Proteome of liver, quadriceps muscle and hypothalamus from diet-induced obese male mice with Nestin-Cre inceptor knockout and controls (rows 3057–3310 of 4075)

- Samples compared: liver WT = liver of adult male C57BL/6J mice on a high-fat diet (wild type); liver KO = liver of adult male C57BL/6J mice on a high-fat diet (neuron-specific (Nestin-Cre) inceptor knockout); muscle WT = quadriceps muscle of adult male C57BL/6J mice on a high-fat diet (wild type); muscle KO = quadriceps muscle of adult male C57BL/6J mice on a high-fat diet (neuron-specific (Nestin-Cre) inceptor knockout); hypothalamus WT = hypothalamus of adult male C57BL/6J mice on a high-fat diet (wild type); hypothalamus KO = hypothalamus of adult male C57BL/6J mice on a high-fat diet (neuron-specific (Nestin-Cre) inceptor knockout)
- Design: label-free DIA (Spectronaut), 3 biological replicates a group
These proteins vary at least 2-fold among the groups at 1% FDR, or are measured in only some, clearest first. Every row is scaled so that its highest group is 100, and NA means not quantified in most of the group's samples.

Gene	Accession	Protein	liver WT	liver KO	muscle WT	muscle KO	hypothalamus WT	hypothalamus KO
Tm9sf1	Q9DBU0	Transmembrane 9 superfamily member 1	100	78	NA	NA	29	30
Tnfaip8	Q921Z5	Tumor necrosis factor alpha-induced protein 8	19	22	NA	57	100	71
Ufl1	Q8CCJ3	E3 UFM1-protein ligase 1	100	82	56	57	32	37
Sqstm1	Q64337	Sequestosome-1	29	34	100	74	42	28
Cdc42bpa	Q3UU96	Serine/threonine-protein kinase MRCK alpha	29	25	64	63	96	100
Ddx25	Q9QY15	ATP-dependent RNA helicase DDX25	43	51	100	64	19	22
Cfh	P06909	Complement factor H	100	94	62	46	30	22
C1s1	Q8CG14	Complement C1s-1 subcomponent	92	100	26	25	NA	NA
Aimp1	P31230	Aminoacyl tRNA synthase complex-interacting multifunctional protein 1	66	55	100	92	43	40
Bola1	Q9D8S9	BolA-like protein 1	74	73	90	100	41	35
Tbl3	Q8C4J7	Transducin beta-like protein 3	39	33	NA	NA	100	72
Tbk1	Q9WUN2	Serine/threonine-protein kinase TBK1	62	16	NA	NA	100	73
Cdipt	Q8VDP6	CDP-diacylglycerol--inositol 3-phosphatidyltransferase	33	32	100	64	31	29
Isg15	Q64339	Ubiquitin-like protein ISG15	100	94	19	22	50	56
Epb41	P48193	Protein 4.1	100	78	43	35	40	39
Cenpv	Q9CXS4	Centromere protein V	82	72	38	44	88	100
Srgap2	Q91Z67	SLIT-ROBO Rho GTPase-activating protein 2	35	44	32	36	100	89
Maged2	Q9ER67	Isoform of Q9ER67, MAGE family member D2	24	43	NA	24	100	94
Hnrnpab	Q99020	Heterogeneous nuclear ribonucleoprotein A/B	90	68	34	43	100	77
Mtch2	Q791V5	Mitochondrial carrier homolog 2	66	78	100	98	37	37
Unc45a	Q99KD5	Protein unc-45 homolog A	95	100	25	NA	29	24
Ptpn1	P35821	Tyrosine-protein phosphatase non-receptor type 1	53	56	100	61	20	36
Zfhx3	Q61329	Zinc finger homeobox protein 3	50	21	NA	NA	54	100
Ythdf1	P59326	YTH domain-containing family protein 1	96	98	33	62	81	100
Hao1	Q9WU19	2-Hydroxyacid oxidase 1	100	81	NA	NA	24	NA
Fbxl16	A2RT62	F-box/LRR-repeat protein 16	54	30	NA	NA	90	100
Mmgt1	Q8K273	ER membrane protein complex subunit 5	62	100	58	100	29	25
Ube2z	Q3UE37	Ubiquitin-conjugating enzyme E2 Z	46	42	30	23	100	88
Tsn	Q62348	Translin	43	47	21	23	100	71
Zdhhc5	Q8VDZ4	Palmitoyltransferase ZDHHC5	35	31	NA	NA	89	100
Evi5	P97366	Ecotropic viral integration site 5 protein	52	46	78	100	30	19
Trappc13	Q3TIR1	Trafficking protein particle complex subunit 13	33	35	NA	NA	94	100
Plxnb1	Q8CJH3	Plexin-B1	23	31	NA	NA	94	100
Lgi3	Q8K406	Leucine-rich repeat LGI family member 3	24	NA	NA	NA	100	100
Cmpk1	Q9DBP5	UMP-CMP kinase	87	98	41	41	100	95
Sugct	Q7TNE1	Succinyl-CoA:glutarate CoA-transferase	85	100	NA	NA	28	26
Slc38a3	Q9DCP2	Sodium-coupled neutral amino acid transporter 3	16	22	NA	NA	93	100
Tra2b	P62996	Transformer-2 protein homolog beta	73	83	24	47	95	100
Derl2	Q8BNI4	Derlin-2	100	86	NA	NA	28	26
Fgf13	P70377	Fibroblast growth factor 13	NA	NA	94	100	33	25
Bles03	Q8VD62	UPF0696 protein C11orf68 homolog	35	43	95	100	65	75
Ighg2b	A0A075B5P3	Isoform of P01867, Immunoglobulin heavy constant gamma 2B	76	59	67	100	23	20
Ndufb7	Q9CR61	NADH dehydrogenase [ubiquinone] 1 beta subcomplex subunit 7	32	29	94	100	87	85
Rhog	P84096	Rho-related GTP-binding protein RhoG	22	27	42	31	100	95
Iah1	Q9DB29	Isoamyl acetate-hydrolyzing esterase 1 homolog	73	100	NA	NA	30	29
Ublcp1	Q8BGR9	Ubiquitin-like domain-containing CTD phosphatase 1	37	36	35	35	99	100
Lrch1	P62046	Leucine-rich repeat and calponin homology domain-containing protein 1	19	17	NA	NA	79	100
S100a16	Q9D708	Protein S100-A16	24	NA	NA	NA	100	70
Arl1	P61211	ADP-ribosylation factor-like protein 1	100	70	44	45	42	39
Spcs2	Q9CYN2	Signal peptidase complex subunit 2	100	93	63	56	42	31
Raf1	Q99N57	RAF proto-oncogene serine/threonine-protein kinase	19	72	NA	100	42	53
Bag5	Q8CI32	BAG family molecular chaperone regulator 5	37	31	25	25	100	84
Mrpl33	Q9CQP0	Large ribosomal subunit protein bL33m	65	89	65	100	37	33
Thumpd3	P97770	tRNA (guanine(6)-N(2))-methyltransferase THUMP3	68	100	37	26	51	51
Sec61a2	Q9JLR1	Protein transport protein Sec61 subunit alpha isoform 2	NA	NA	100	75	37	35
Ppip5k2	Q6ZQB6	Inositol hexakisphosphate and diphosphoinositol-pentakisphosphate kinase 2	100	67	NA	NA	26	34
Castor2	Q8CAB8	Cytosolic arginine sensor for mTORC1 subunit 2	NA	NA	30	35	100	95
Hsdl2	Q2TPA8	Hydroxysteroid dehydrogenase-like protein 2	98	100	43	42	28	31
Bzw1	Q9CQC6	eIF5-mimic protein 2	92	86	NA	25	76	100
Srp54	P14576	Signal recognition particle subunit SRP54	100	93	51	42	40	37
Srpk1	O70551	SRSF protein kinase 1	74	76	22	51	99	100
Pja1	O55176	E3 ubiquitin-protein ligase Praja-1	29	23	NA	NA	100	87
Nagk	Q9QZ08	N-acetyl-D-glucosamine kinase	22	37	28	NA	100	73
Tab1	Q8CF89	TGF-beta-activated kinase 1 and MAP3K7-binding protein 1	19	19	NA	57	96	100
Helz2	E9QAM5	3'-5' exoribonuclease HELZ2	76	100	NA	NA	NA	19
Trappc2	Q9CQP2	Trafficking protein particle complex subunit 2	53	21	31	58	100	100
Dpp8	Q80YA7	Dipeptidyl peptidase 8	23	30	100	42	40	42
Pkia	P63248	cAMP-dependent protein kinase inhibitor alpha	NA	NA	31	40	100	95
Rps27l	Q6ZWY3	Small ribosomal subunit protein eS27-like	100	81	30	28	67	59
Nup54	Q8BTS4	Nuclear pore complex protein Nup54	78	73	66	100	33	29
Tmem33	Q9CR67	Transmembrane protein 33	85	100	60	53	43	38
Taco1	Q8K0Z7	Translational activator of cytochrome c oxidase 1	49	46	99	100	30	32
Daam2	Q80U19	Disheveled-associated activator of morphogenesis 2	NA	18	NA	NA	93	100
Gpld1	Q8VCU2	Isoform of O70362, Glycosyl-phosphatidylinositol-specific phospholipase D	98	100	37	40	94	79
Myg1	Q9JK81	MYG1 exonuclease	68	100	35	37	60	59
Atp5pb	Q9CQQ7	ATP synthase peripheral stalk subunit b, mitochondrial	47	43	86	100	40	40
Emc7	Q9EP72	Endoplasmic reticulum membrane protein complex subunit 7	100	66	27	31	70	79
Usp9x	P70398	Ubiquitin carboxyl-terminal hydrolase 9X	40	45	77	82	100	97
Paics	Q9DCL9	Bifunctional phosphoribosylaminoimidazole carboxylase/phosphoribosylaminoimidazole succinocarboxamide synthetase	38	32	56	46	100	98
Mb21d2	D3Z742	Isoform of Q8C525, Protein MB21D2	25	37	50	37	94	100
Arhgef10l	A2AWP8	Rho guanine nucleotide exchange factor 10-like protein	33	35	98	100	36	38
Gm49804	A0A3B2W864	Gm49804 readthrough, Nudix hydrolase domain-containing protein	99	100	50	53	34	40
Steap3	A0A0R4J1G9	Isoform of Q8CI59, Metalloreductase STEAP3	32	34	100	78	38	54
Dis3l	Q8C0S1	DIS3-like exonuclease 1	18	24	NA	NA	NA	100
Uqcc4	Q6RUT7	Ubiquinol-cytochrome c reductase complex assembly factor 4	25	33	55	100	30	28
Pum1	Q80U78	Pumilio homolog 1	52	22	NA	NA	100	95
Rrp12	Q6P5B0	RRP12-like protein	35	37	99	100	45	50
Ankfy1	Q810B6	Rabankyrin-5	91	100	40	34	63	63
Srrm2	Q8BTI8	Serine/arginine repetitive matrix protein 2	98	100	43	41	84	91
Luzp2	Q8BGY3	Leucine zipper protein 2	53	54	30	39	100	95
Adnp	Q9Z103	Activity-dependent neuroprotector homeobox protein	53	90	49	31	100	84
Arhgef1	Q61210	Rho guanine nucleotide exchange factor 1	83	100	77	92	33	33
Mccc1	Q99MR8	Methylcrotonoyl-CoA carboxylase subunit alpha, mitochondrial	100	86	61	59	37	37
Rpl10a	A0A3B2WBL1	Isoform of P53026, Ribosomal protein	100	85	45	49	42	45
Dbi	P31786	Acyl-CoA-binding protein	100	81	73	67	37	30
Atg4b	Q8BGE6	Cysteine protease ATG4B	33	32	NA	NA	94	100
Pnn	O35691	Pinin	71	64	31	40	100	89
Cab39l	Q9DB16	Calcium-binding protein 39-like	35	30	100	25	44	37
Mapk12	O08911	Mitogen-activated protein kinase 12	NA	NA	31	100	NA	NA
Rrp1	P56183	Ribosomal RNA processing protein 1 homolog A	34	100	NA	NA	59	69
Txlna	Q6PAM1	Alpha-taxilin	41	26	NA	NA	97	100
Comp	Q9R0G6	Cartilage oligomeric matrix protein	NA	NA	38	100	NA	NA
Sf3a3	Q9D554	Splicing factor 3A subunit 3	100	91	52	30	91	80
Extl2	Q9ES89	Exostosin-like 2	35	28	79	100	47	44
Asgr2	P24721	Asialoglycoprotein receptor 2	100	55	NA	NA	NA	18
Acsf3	Q3URE1	Malonate--CoA ligase ACSF3, mitochondrial	100	93	41	33	48	46
Mtco2	P00405	Cytochrome c oxidase subunit 2	35	26	89	100	58	76
Supt5h	O55201	Transcription elongation factor SPT5	70	92	83	100	41	33
Ap3m1	Q9JKC8	AP-3 complex subunit mu-1	38	21	NA	NA	100	98
Arpp21	Q9DCB4	cAMP-regulated phosphoprotein 21	NA	19	NA	NA	67	100
Acat1	Q8QZT1	Acetyl-CoA acetyltransferase, mitochondrial	100	98	59	69	32	37
Acsl4	Q9QUJ7	Long-chain-fatty-acid--CoA ligase 4	93	100	59	59	36	36
Gphn	Q8BUV3	Gephyrin	40	38	47	42	100	99
Vps26b	Q8C0E2	Vacuolar protein sorting-associated protein 26B	25	37	52	38	89	100
Cul2	Q9D4H8	Cullin-2	42	38	82	100	61	60
Ankmy2	Q3TPE9	Ankyrin repeat and MYND domain-containing protein 2	31	26	NA	NA	88	100
Ube2l3	P68037	Ubiquitin-conjugating enzyme E2 L3	40	36	100	98	76	70
Nqo1	Q64669	NAD(P)H dehydrogenase [quinone] 1	44	47	100	87	29	29
Ppp4r4	Q8C0Y0	Serine/threonine-protein phosphatase 4 regulatory subunit 4	21	56	NA	NA	100	96
Rnaset2a/Rnaset2b	C0HKG5	Ribonuclease T2-A	100	68	NA	NA	28	30
Timm29	Q8BGX2	Mitochondrial import inner membrane translocase subunit Tim29	39	36	42	56	100	82
Hmgn2	P09602	Non-histone chromosomal protein HMG-17	49	31	30	30	100	86
Dnajc8	Q6NZB0	DnaJ homolog subfamily C member 8	30	23	61	100	38	29
Otud7b	B2RUR8	OTU domain-containing protein 7B	29	36	NA	NA	95	100
Gpat3	Q8C0N2	Glycerol-3-phosphate acyltransferase 3	77	84	100	75	23	23
Ppih	Q9D868	Peptidyl-prolyl cis-trans isomerase H	41	45	23	62	100	100
Ccdc127	Q3TC33	Coiled-coil domain-containing protein 127	20	NA	NA	NA	85	100
Ifi204	P0DOV2	Interferon-activable protein 204	100	69	44	36	NA	NA
Sfxn3	Q91V61	Sideroflexin-3	33	22	36	33	100	97
Rpl12	P35979	Large ribosomal subunit protein uL11	100	69	32	41	43	42
Pik3r4	Q8VD65	Phosphoinositide 3-kinase regulatory subunit 4	61	43	41	24	100	88
Rad23b	P54728	UV excision repair protein RAD23 homolog B	47	46	36	42	98	100
Nanp	Q9CPT3	N-acylneuraminate-9-phosphatase	100	95	19	21	77	79
Hnrnpa3	Q8BG05	Heterogeneous nuclear ribonucleoprotein A3	75	75	44	45	97	100
Engase	Q8BX80	Cytosolic endo-beta-N-acetylglucosaminidase	100	90	56	40	20	22
Lrba	E9Q3Y4	Isoform of Q9ESE1, Lipopolysaccharide-responsive and beige-like anchor protein	89	100	66	76	30	40
Msrb2	Q78J03	Methionine-R-sulfoxide reductase B2, mitochondrial	35	39	100	95	41	45
Rbm14	Q8C2Q3	RNA-binding protein 14	81	74	55	30	91	100
Rpl5	P47962	Large ribosomal subunit protein uL18	100	80	56	49	38	37
Emc3	Q99KI3	ER membrane protein complex subunit 3	54	47	70	100	28	27
Sod2	P09671	Superoxide dismutase [Mn], mitochondrial	40	47	95	100	35	38
Chid1	Q922Q9	Chitinase domain-containing protein 1	33	22	NA	NA	99	100
Ndufaf3	Q9JKL4	NADH dehydrogenase [ubiquinone] 1 alpha subcomplex assembly factor 3	33	35	100	68	37	38
Egln1	Q91YE3	Egl nine homolog 1	68	27	87	100	38	34
Srp68	Q8BMA6	Signal recognition particle subunit SRP68	100	70	26	27	38	31
Hspbp1	Q99P31	Hsp70-binding protein 1	25	32	100	65	34	36
Dcaf1	Q80TR8	DDB1- and CUL4-associated factor 1	100	92	91	66	33	28
Heatr1	G3X9B1	HEAT repeat-containing protein 1	63	100	74	46	29	34
Iscu	Q9D7P6	Iron-sulfur cluster assembly enzyme ISCU	42	37	39	24	91	100
Mrps25	Q9D125	Small ribosomal subunit protein mS25	79	60	82	100	34	36
Zc3h15	Q3TIV5	Zinc finger CCCH domain-containing protein 15	100	100	83	53	33	36
Ubtf	P25976	Nucleolar transcription factor 1	23	23	100	NA	37	46
Eml3	Q8VC03	Echinoderm microtubule-associated protein-like 3	40	100	NA	NA	20	34
Rhoa	Q9QUI0	Transforming protein RhoA	40	48	38	48	100	98
Dnpep	Q9Z2W0	Aspartyl aminopeptidase	76	78	100	99	43	44
Rars2	Q3U186	Probable arginine--tRNA ligase, mitochondrial	89	96	100	84	33	38
Lars2	Q8VDC0	Probable leucine--tRNA ligase, mitochondrial	37	35	100	69	37	56
Srrt	Q99MR6	Serrate RNA effector molecule homolog	94	78	30	30	100	100
Mapk8	Q91Y86	Mitogen-activated protein kinase 8	36	30	NA	50	93	100
Klhl9/Klhl13	Q6ZPT1	Kelch-like protein 9	54	100	28	30	33	27
Mpp3	Q6XE40	Isoform of O88910, MAGUK p55 subfamily member 3	NA	NA	28	33	92	100
Lrrc40	Q9CRC8	Leucine-rich repeat-containing protein 40	35	38	NA	NA	100	99
Cnbp	P53996	CCHC-type zinc finger nucleic acid binding protein	30	37	71	100	27	27
Snrnp40	Q6PE01	U5 small nuclear ribonucleoprotein 40 kDa protein	89	100	32	54	81	67
Fam162a	Q9D6U8	Protein FAM162A	37	56	80	100	37	37
Rab32	Q9CZE3	Ras-related protein Rab-32	100	51	16	NA	NA	14
Commd5	A0A0R4J0U7	Isoform of Q8R395, COMM domain-containing protein 5	74	86	50	34	100	85
Glod4	Q9CPV4	Glyoxalase domain-containing protein 4	40	39	43	58	85	100
Gjb1	P28230	Gap junction beta-1 protein	100	29	NA	NA	13	16
Smad4	P97471	Mothers against decapentaplegic homolog 4	42	28	96	100	74	80
Osgep	Q8BWU5	tRNA N6-adenosine threonylcarbamoyltransferase	81	100	48	NA	28	32
Rsl1d1	Q8BVY0	Ribosomal L1 domain-containing protein 1	93	96	87	100	39	43
Wdr20	Q3UWE6	WD_REPEATS_REGION domain-containing protein	27	26	NA	NA	100	100
Ddx39b	Q9Z1N5	Spliceosome RNA helicase Ddx39b	93	83	47	56	94	100
Dmxl1	Q6PNC0	DmX-like protein 1	25	28	75	61	100	100
Rpl7	P14148	Large ribosomal subunit protein uL30	100	90	56	51	43	46
Gprin3	Q8BWS5	G protein-regulated inducer of neurite outgrowth 3	35	25	NA	NA	97	100
Mcm7	Q61881	DNA replication licensing factor MCM7	86	100	NA	NA	22	NA
Pdk3	Q922H2	[Pyruvate dehydrogenase (acetyl-transferring)] kinase isozyme 3, mitochondrial	35	26	NA	NA	92	100
Ddx51	Q6P9R1	ATP-dependent RNA helicase DDX51	96	100	34	34	61	32
Lsm14b	Q8CGC4	Protein LSM14 homolog B	29	23	NA	NA	100	80
Plscr1	Q9JJ00	Phospholipid scramblase 1	100	95	NA	NA	51	41
Eif5b	Q05D44	Eukaryotic translation initiation factor 5B	100	83	27	34	42	44
Ciapin1	Q8WTY4	Anamorsin	35	29	40	31	95	100
Bclaf1	F8WI22	Isoform of Q8K019, Bcl-2-associated transcription factor 1	83	100	38	39	94	80
Nudt16	Q6P3D0	U8 snoRNA-decapping enzyme	25	28	100	71	43	38
Mylk	Q6PDN3	Myosin light chain kinase, smooth muscle	100	97	82	97	34	39
Dctn4	Q8CBY8	Dynactin subunit 4	40	29	54	52	100	95
Plcd4	Q8K3R3	1-phosphatidylinositol 4,5-bisphosphate phosphodiesterase delta-4	NA	NA	100	98	28	26
Wdr43	Q6ZQL4	WD repeat-containing protein 43	43	60	94	100	39	26
Heph	Q9Z0Z4	Hephaestin	24	NA	NA	NA	94	100
Vps53	Q8CCB4	Vacuolar protein sorting-associated protein 53 homolog	58	68	28	28	100	93
Rbbp9	O88851	Serine hydrolase RBBP9	91	39	NA	NA	100	100
Ralgapb	Q8BQZ4	Ral GTPase-activating protein subunit beta	34	47	43	44	97	100
Psmd3	P14685	26S proteasome non-ATPase regulatory subunit 3	81	78	88	100	44	46
Vapa	Q9WV55	Vesicle-associated membrane protein-associated protein A	48	46	100	85	49	51
Supt16h	Q920B9	FACT complex subunit SPT16	74	100	43	27	78	56
Pycard	Q9EPB4	Apoptosis-associated speck-like protein containing a CARD	79	100	NA	NA	32	34
Psmb2	Q9R1P3	Proteasome subunit beta type-2	100	81	38	40	68	56
Rcc2	Q8BK67	Protein RCC2	36	45	NA	NA	98	100
Nme1	P15532	Nucleoside diphosphate kinase A	43	43	58	63	100	97
Grb14	Q9JLM9	Growth factor receptor-bound protein 14	53	57	61	100	23	23
Os9	Q8K2C7	Protein OS-9	100	65	NA	NA	25	30
Trap1	Q9CQN1	Heat shock protein 75 kDa, mitochondrial	100	93	45	47	45	41
Fis1	Q9CQ92	Mitochondrial fission 1 protein	40	40	100	95	61	53
Ethe1	Q9DCM0	Persulfide dioxygenase ETHE1, mitochondrial	89	100	69	72	35	35
Tnpo2	E9PV58	Isoform of Q99LG2, Importin N-terminal domain-containing protein	23	28	NA	48	100	98
Rdx	P26043	Radixin	100	93	62	80	45	46
Abcf1	Q6P542	ATP-binding cassette sub-family F member 1	100	94	81	91	46	46
Tinagl1	Q99JR5	Tubulointerstitial nephritis antigen-like	33	57	100	89	30	36
Ripk1	Q60855	Receptor-interacting serine/threonine-protein kinase 1	100	74	NA	NA	28	NA
Uso1	Q9Z1Z0	General vesicular transport factor p115	95	100	44	45	92	88
Ppm1f	Q8CGA0	Protein phosphatase 1F	42	45	95	98	100	96
Dennd1a	Q8K382	DENN domain-containing protein 1A	37	57	87	100	97	95
Gatd3	Q9D172	Glutamine amidotransferase-like class 1 domain-containing protein 3, mitochondrial	44	34	98	100	65	68
Ccdc91	Q9D8L5	Coiled-coil domain-containing protein 91	30	NA	100	66	66	49
Rpl18	P35980	Large ribosomal subunit protein eL18	100	77	54	51	40	43
Lta4h	P24527	Leukotriene A-4 hydrolase	42	56	84	100	44	43
Naa25	Q8BWZ3	N-alpha-acetyltransferase 25, NatB auxiliary subunit	40	29	100	53	33	29
Csnk1d	Q9DC28	Casein kinase I isoform delta	32	32	59	58	100	100
Mettl16	Q9CQG2	RNA N(6)-adenosine-methyltransferase METTL16	28	39	NA	NA	100	68
Rab30	Q923S9	Ras-related protein Rab-30	34	31	NA	NA	100	91
Celf1	P28659	CUGBP Elav-like family member 1	100	71	38	29	29	40
Arfgap2	Q99K28	ADP-ribosylation factor GTPase-activating protein 2	100	77	32	46	26	31
Lamtor1	Q9CQ22	Ragulator complex protein LAMTOR1	45	48	100	86	77	70
Fam91a1	Q3UVG3	Protein FAM91A1	59	26	NA	NA	100	98
Tex2	Q6ZPJ0	Testis-expressed protein 2	90	100	61	27	63	61
Lamtor3	O88653	Ragulator complex protein LAMTOR3	37	32	91	100	61	54
Ndufs2	Q91WD5	NADH dehydrogenase [ubiquinone] iron-sulfur protein 2, mitochondrial	38	45	94	100	78	83
Mrpl48	A0A140LHT6	Isoform of Q8JZS9, Ribosomal_S10 domain-containing protein	63	44	54	100	26	28
Foxred1	Q3TQB2	FAD-dependent oxidoreductase domain-containing protein 1	73	60	21	NA	100	86
Ccdc85a	Q5SP85	Coiled-coil domain-containing protein 85A	41	33	88	100	34	33
Hp1bp3	Q3TEA8	Heterochromatin protein 1-binding protein 3	41	40	40	46	96	100
Wdr12	Q9JJA4	Ribosome biogenesis protein WDR12	50	31	NA	NA	87	100
Rps12	P63323	Small ribosomal subunit protein eS12	100	99	51	52	40	43
Cutc	Q9D8X1	Copper homeostasis protein cutC homolog	100	79	44	66	30	24
Ppa1	Q9D819	Inorganic pyrophosphatase	91	100	40	39	49	56
Zc3h14	Q8BJ05	Zinc finger CCCH domain-containing protein 14	65	100	30	90	49	43
Rps20	P60867	Small ribosomal subunit protein uS10	100	89	35	42	87	87
Pym1	Q8CHP5	Partner of Y14 and mago	100	64	25	29	95	89
Eif3i	Q9QZD9	Eukaryotic translation initiation factor 3 subunit I	77	100	62	63	43	42
Hars1	Q61035	Histidine--tRNA ligase, cytoplasmic	44	41	53	43	100	91
Brox	Q8K2Q7	BRO1 domain-containing protein BROX	34	24	NA	NA	100	92
Lman2l	D3Z4P2	Isoform of P59481, VIP36-like protein	29	29	54	52	100	72
Eef1a1	P10126	Elongation factor 1-alpha 1	99	100	39	53	59	50
Ruvbl2	Q9WTM5	RuvB-like 2	42	33	25	22	100	84
Syn3	Q8JZP2	Synapsin-3	22	NA	NA	NA	98	100
Tbl1xr1	Q8BHJ5	F-box-like/WD repeat-containing protein TBL1XR1	100	68	NA	NA	38	62
Anapc1	P53995	Anaphase-promoting complex subunit 1	44	37	32	41	100	81
Mia3	Q8BI84	Transport and Golgi organization protein 1 homolog	100	80	29	26	46	43
Wapl	Q65Z40	Wings apart-like protein homolog	68	100	NA	NA	22	29
Pitrm1	Q8K411	Presequence protease, mitochondrial	73	90	79	100	53	45
Bloc1s2	Q9CWG9	Biogenesis of lysosome-related organelles complex 1 subunit 2	40	25	NA	NA	96	100
Ncl	P09405	Nucleolin	69	57	48	45	98	100